# Human DLD-1 colorectal cancer cell proteome after short USP7 or USP9X inhibitor treatment

DLD-1 colorectal adenocarcinoma cells were exposed to the selective USP9X inhibitor WEHI-092, the selective USP7 inhibitor FT671 (both at 10 µM), or DMSO vehicle for 30 minutes or 6 hours, and whole-cell proteins were measured. Both drugs block deubiquitinases, enzymes that remove ubiquitin chains and so spare their substrates from proteasomal degradation. USP7 is best known for stabilizing the E3 ligase MDM2, which in turn controls p53. USP9X has many reported substrates, among them centrosomal and mitotic proteins.

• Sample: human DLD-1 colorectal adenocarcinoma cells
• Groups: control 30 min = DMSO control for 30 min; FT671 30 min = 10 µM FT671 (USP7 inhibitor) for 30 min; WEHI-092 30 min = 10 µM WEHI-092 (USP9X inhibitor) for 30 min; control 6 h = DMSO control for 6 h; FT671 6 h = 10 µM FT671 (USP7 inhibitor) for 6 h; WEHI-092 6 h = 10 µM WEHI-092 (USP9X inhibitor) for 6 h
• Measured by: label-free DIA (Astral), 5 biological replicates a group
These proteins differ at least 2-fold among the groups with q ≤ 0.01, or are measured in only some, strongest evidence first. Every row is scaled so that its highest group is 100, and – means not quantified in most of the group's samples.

• Cilia- and flagella-associated protein 97 (CFAP97): control 30 min = 76, FT671 30 min = 75, WEHI-092 30 min = 70, control 6 h = 100, FT671 6 h = 70, WEHI-092 6 h = 29
• Phosphomannomutase 1 (PMM1): control 30 min = 20, FT671 30 min = 26, WEHI-092 30 min = 30, control 6 h = 72, FT671 6 h = 69, WEHI-092 6 h = 100
• Protein downstream neighbor of Son (DONSON): control 30 min = 31, FT671 30 min = 29, WEHI-092 30 min = 37, control 6 h = 55, FT671 6 h = 42, WEHI-092 6 h = 100
• PCNA-associated factor (PCLAF): control 30 min = 30, FT671 30 min = 37, WEHI-092 30 min = 37, control 6 h = 86, FT671 6 h = 53, WEHI-092 6 h = 100
• Lethal(3)malignant brain tumor-like protein 2 (L3MBTL2): control 30 min = 83, FT671 30 min = 99, WEHI-092 30 min = 79, control 6 h = 100, FT671 6 h = 21, WEHI-092 6 h = 99
• Erythroid differentiation-related factor 1 (EDRF1): control 30 min = 45, FT671 30 min = 19, WEHI-092 30 min = 40, control 6 h = 54, FT671 6 h = 45, WEHI-092 6 h = 100
• Achaete-scute homolog 2 (ASCL2): control 30 min = 93, FT671 30 min = 93, WEHI-092 30 min = 100, control 6 h = 80, FT671 6 h = 87, WEHI-092 6 h = 35
• Claspin (CLSPN): control 30 min = 37, FT671 30 min = 40, WEHI-092 30 min = 46, control 6 h = 100, FT671 6 h = 67, WEHI-092 6 h = 69
• Charged multivesicular body protein 4c (CHMP4C): control 30 min = 69, FT671 30 min = 72, WEHI-092 30 min = 72, control 6 h = 100, FT671 6 h = 71, WEHI-092 6 h = 32
• E3 ubiquitin-protein ligase RNF138 (RNF138): control 30 min = 38, FT671 30 min = 33, WEHI-092 30 min = 50, control 6 h = 56, FT671 6 h = 48, WEHI-092 6 h = 100
• Transcription elongation factor A protein-like 4 (TCEAL4): control 30 min = 57, FT671 30 min = 52, WEHI-092 30 min = 60, control 6 h = 92, FT671 6 h = 38, WEHI-092 6 h = 100
• DNA-binding protein inhibitor ID-1 (ID1): control 30 min = 36, FT671 30 min = 40, WEHI-092 30 min = 49, control 6 h = 65, FT671 6 h = 54, WEHI-092 6 h = 100
• E3 ubiquitin-protein ligase Mdm2 (MDM2): control 30 min = 28, FT671 30 min = 27, WEHI-092 30 min = 30, control 6 h = 52, FT671 6 h = –, WEHI-092 6 h = 100
• Cryptochrome-1 (CRY1): control 30 min = 47, FT671 30 min = 38, WEHI-092 30 min = 48, control 6 h = 51, FT671 6 h = 40, WEHI-092 6 h = 100
• Transcription factor MafF (MAFF): control 30 min = 45, FT671 30 min = 48, WEHI-092 30 min = 47, control 6 h = 70, FT671 6 h = 63, WEHI-092 6 h = 100
• AN1-type zinc finger protein 5 (ZFAND5): control 30 min = 46, FT671 30 min = 63, WEHI-092 30 min = 57, control 6 h = 100, FT671 6 h = 81, WEHI-092 6 h = 90
• Selenoprotein S (SELENOS): control 30 min = 50, FT671 30 min = 47, WEHI-092 30 min = 45, control 6 h = 95, FT671 6 h = 53, WEHI-092 6 h = 100
• Homocysteine-responsive endoplasmic reticulum-resident ubiquitin-like domain member 1 protein (HERPUD1): control 30 min = 100, FT671 30 min = 94, WEHI-092 30 min = 91, control 6 h = 53, FT671 6 h = 48, WEHI-092 6 h = 53
• Tumor necrosis factor receptor superfamily member 12A (TNFRSF12A): control 30 min = 42, FT671 30 min = 39, WEHI-092 30 min = 37, control 6 h = 100, FT671 6 h = 62, WEHI-092 6 h = 55
• Protein phosphatase 1 regulatory subunit 35 (PPP1R35): control 30 min = 51, FT671 30 min = 42, WEHI-092 30 min = 38, control 6 h = 63, FT671 6 h = 72, WEHI-092 6 h = 100
• Transcription factor JunB (JUNB): control 30 min = 45, FT671 30 min = 44, WEHI-092 30 min = 52, control 6 h = 83, FT671 6 h = 75, WEHI-092 6 h = 100
• Kelch-like protein 20 (KLHL20): control 30 min = 42, FT671 30 min = 52, WEHI-092 30 min = 58, control 6 h = 62, FT671 6 h = 66, WEHI-092 6 h = 100
• HUWE1-associated protein modifying stress responses 1 (HAPSTR1): control 30 min = 36, FT671 30 min = –, WEHI-092 30 min = 55, control 6 h = 91, FT671 6 h = 46, WEHI-092 6 h = 100
• Zinc finger MYND domain-containing protein 19 (ZMYND19): control 30 min = –, FT671 30 min = 35, WEHI-092 30 min = 47, control 6 h = 76, FT671 6 h = 64, WEHI-092 6 h = 100
• Centrosomal protein of 55 kDa (CEP55): control 30 min = 70, FT671 30 min = 85, WEHI-092 30 min = 75, control 6 h = 100, FT671 6 h = 77, WEHI-092 6 h = 40
• Endothelial differentiation-related factor 1 (EDF1): control 30 min = 77, FT671 30 min = 69, WEHI-092 30 min = 77, control 6 h = 100, FT671 6 h = 60, WEHI-092 6 h = 38
• Tribbles homolog 3 (TRIB3): control 30 min = 100, FT671 30 min = 99, WEHI-092 30 min = 98, control 6 h = 36, FT671 6 h = 79, WEHI-092 6 h = 52
• Pleckstrin homology-like domain family A member 2 (PHLDA2): control 30 min = 51, FT671 30 min = 44, WEHI-092 30 min = 46, control 6 h = 74, FT671 6 h = 82, WEHI-092 6 h = 100
• Testis-specific Y-encoded-like protein 1 (TSPYL1): control 30 min = 49, FT671 30 min = 46, WEHI-092 30 min = 51, control 6 h = 79, FT671 6 h = 45, WEHI-092 6 h = 100
• PRELI domain containing protein 3B (PRELID3B): control 30 min = 47, FT671 30 min = 45, WEHI-092 30 min = 54, control 6 h = 72, FT671 6 h = 61, WEHI-092 6 h = 100
• Syndecan-4 (SDC4): control 30 min = 50, FT671 30 min = 55, WEHI-092 30 min = 58, control 6 h = 100, FT671 6 h = 79, WEHI-092 6 h = 75
• Renal cancer differentiation gene 1 protein (C4orf46): control 30 min = 40, FT671 30 min = 43, WEHI-092 30 min = 46, control 6 h = 96, FT671 6 h = 100, WEHI-092 6 h = 75
• BTB/POZ domain-containing protein KCTD5 (KCTD5): control 30 min = 54, FT671 30 min = 49, WEHI-092 30 min = 54, control 6 h = 83, FT671 6 h = 77, WEHI-092 6 h = 100
• F-box only protein 46 (FBXO46): control 30 min = 46, FT671 30 min = 45, WEHI-092 30 min = 53, control 6 h = 59, FT671 6 h = 51, WEHI-092 6 h = 100
• E3 ubiquitin-protein ligase RNF6 (RNF6): control 30 min = 47, FT671 30 min = 44, WEHI-092 30 min = 52, control 6 h = 61, FT671 6 h = 49, WEHI-092 6 h = 100
• Growth/differentiation factor 15 (GDF15): control 30 min = 85, FT671 30 min = 100, WEHI-092 30 min = 94, control 6 h = 46, FT671 6 h = 72, WEHI-092 6 h = 51
• Steroid hormone receptor ERR1 (ESRRA): control 30 min = 44, FT671 30 min = 43, WEHI-092 30 min = 47, control 6 h = 67, FT671 6 h = 51, WEHI-092 6 h = 100
• Interferon-related developmental regulator 2 (IFRD2): control 30 min = 91, FT671 30 min = 96, WEHI-092 30 min = 100, control 6 h = 72, FT671 6 h = 78, WEHI-092 6 h = 49
• E3 ubiquitin-protein ligase RLIM (RLIM): control 30 min = 51, FT671 30 min = 45, WEHI-092 30 min = 54, control 6 h = 62, FT671 6 h = 64, WEHI-092 6 h = 100
• Mothers against decapentaplegic homolog 3 (SMAD3): control 30 min = 100, FT671 30 min = 76, WEHI-092 30 min = 90, control 6 h = 71, FT671 6 h = 85, WEHI-092 6 h = 49
• OTU domain-containing protein 5 (OTUD5): control 30 min = 55, FT671 30 min = 48, WEHI-092 30 min = 64, control 6 h = 100, FT671 6 h = 64, WEHI-092 6 h = 98
• Nuclear transcription factor Y subunit beta (NFYB): control 30 min = 64, FT671 30 min = 62, WEHI-092 30 min = 69, control 6 h = 100, FT671 6 h = 54, WEHI-092 6 h = 44
• Fos-related antigen 2 (FOSL2): control 30 min = 44, FT671 30 min = 56, WEHI-092 30 min = 66, control 6 h = 76, FT671 6 h = 100, WEHI-092 6 h = 97
• Akirin-2 (AKIRIN2): control 30 min = 48, FT671 30 min = 65, WEHI-092 30 min = 54, control 6 h = 92, FT671 6 h = 56, WEHI-092 6 h = 100
• ETS domain-containing transcription factor ERF (ERF): control 30 min = 54, FT671 30 min = 48, WEHI-092 30 min = 59, control 6 h = 59, FT671 6 h = 57, WEHI-092 6 h = 100
• ETS translocation variant 3 (ETV3): control 30 min = 55, FT671 30 min = 50, WEHI-092 30 min = 50, control 6 h = 68, FT671 6 h = 52, WEHI-092 6 h = 100
• Endosome-associated-trafficking regulator 1 (ENTR1): control 30 min = 86, FT671 30 min = 82, WEHI-092 30 min = 85, control 6 h = 100, FT671 6 h = 99, WEHI-092 6 h = 49
• ATP synthase F(0) complex subunit e, mitochondrial (ATP5ME): control 30 min = 78, FT671 30 min = 94, WEHI-092 30 min = 94, control 6 h = 76, FT671 6 h = 100, WEHI-092 6 h = 47
• Interferon-induced transmembrane protein 3 (IFITM3): control 30 min = 48, FT671 30 min = 51, WEHI-092 30 min = 55, control 6 h = 67, FT671 6 h = 72, WEHI-092 6 h = 100
• EP300-interacting inhibitor of differentiation 2 (EID2): control 30 min = 46, FT671 30 min = 59, WEHI-092 30 min = 68, control 6 h = 100, FT671 6 h = 78, WEHI-092 6 h = 92
• Centromere protein U (CENPU): control 30 min = 50, FT671 30 min = 55, WEHI-092 30 min = 67, control 6 h = 100, FT671 6 h = 87, WEHI-092 6 h = 76
• Outer kinetochore KNL1 complex subunit ZWINT (ZWINT): control 30 min = 49, FT671 30 min = 55, WEHI-092 30 min = 51, control 6 h = 100, FT671 6 h = 79, WEHI-092 6 h = 66
• Denticleless protein homolog (DTL): control 30 min = 54, FT671 30 min = 49, WEHI-092 30 min = 50, control 6 h = 78, FT671 6 h = 100, WEHI-092 6 h = 72

MDM2 was not detected after 6 hours of FT671, as expected when USP7 no longer protects it, and L3MBTL2 also fell only in that group. After 6 hours of WEHI-092, CEP55 and CHMP4C dropped to less than half their control levels, while MDM2, PCLAF and several transcriptional regulators such as JUNB, MAFF and ID1 rose. HERPUD1 and TRIB3 were higher in every 30-minute group than in the 6-hour control, a shift that follows time in culture rather than either drug.